**Amino acids and related amines in liver of female and male F344 rats during endurance treadmill training**

Six-month-old F344 rats ran on a treadmill five days a week under a progressive program designed to reach about 70% of maximal oxygen uptake, and were sampled after 1, 2, 4 or 8 weeks of training. Sedentary controls were placed on a stationary treadmill on the same schedule and collected alongside the 8-week group. Powdered liver was extracted, and amino acids and related amines were quantified by targeted LC-MS/MS against standard curves with isotope-labelled internal standards.

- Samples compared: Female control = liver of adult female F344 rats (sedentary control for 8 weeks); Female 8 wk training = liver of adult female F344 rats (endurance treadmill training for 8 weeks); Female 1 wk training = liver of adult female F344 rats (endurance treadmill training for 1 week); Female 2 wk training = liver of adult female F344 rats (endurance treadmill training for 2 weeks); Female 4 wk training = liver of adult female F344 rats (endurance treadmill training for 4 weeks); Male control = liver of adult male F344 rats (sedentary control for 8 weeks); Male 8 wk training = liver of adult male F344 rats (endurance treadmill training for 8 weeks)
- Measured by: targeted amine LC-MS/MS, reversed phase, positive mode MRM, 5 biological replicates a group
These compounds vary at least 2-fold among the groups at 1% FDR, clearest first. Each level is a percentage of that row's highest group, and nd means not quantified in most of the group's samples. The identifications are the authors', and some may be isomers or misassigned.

| Molecule | Female control | Female 8 wk training | Female 1 wk training | Female 2 wk training | Female 4 wk training | Male control | Male 8 wk training |
| --- | --- | --- | --- | --- | --- | --- | --- |
| 2-Aminobutyric acid | 97 | 54 | 100 | 89 | 40 | 20 | 19 |
| 1-Methylhistidine | 67 | 52 | 76 | 87 | 100 | 23 | 36 |
| Histidine | 86 | 100 | 38 | 36 | 71 | 98 | 80 |
| Arginine | 56 | 53 | 73 | 48 | 100 | 45 | 29 |
| Serine | 100 | 75 | 91 | 78 | 75 | 52 | 39 |
| Hydroxyproline | 73 | 66 | 58 | 51 | 47 | 100 | 96 |
| Sarcosine | 51 | 100 | 66 | 69 | 60 | 25 | 37 |
| Glycine | 96 | 82 | 100 | 77 | 93 | 64 | 47 |
| Glutamic acid | 100 | 96 | 95 | 79 | 94 | 78 | 45 |
| Cystathionine | 91 | 100 | 87 | 88 | 92 | 40 | 76 |
| 3-Aminoisobutyric acid | 80 | 86 | 100 | 98 | 78 | 50 | 65 |

Several amines, including 2-aminobutyric acid, 1-methylhistidine, sarcosine, serine and glycine, run higher in female than in male livers, whereas hydroxyproline is higher in males. The 1-, 2- and 4-week groups were collected separately from the controls and the 8-week group, so differences between time points may partly reflect the collection cohort rather than training alone, for example the lower histidine in females at 1 and 2 weeks.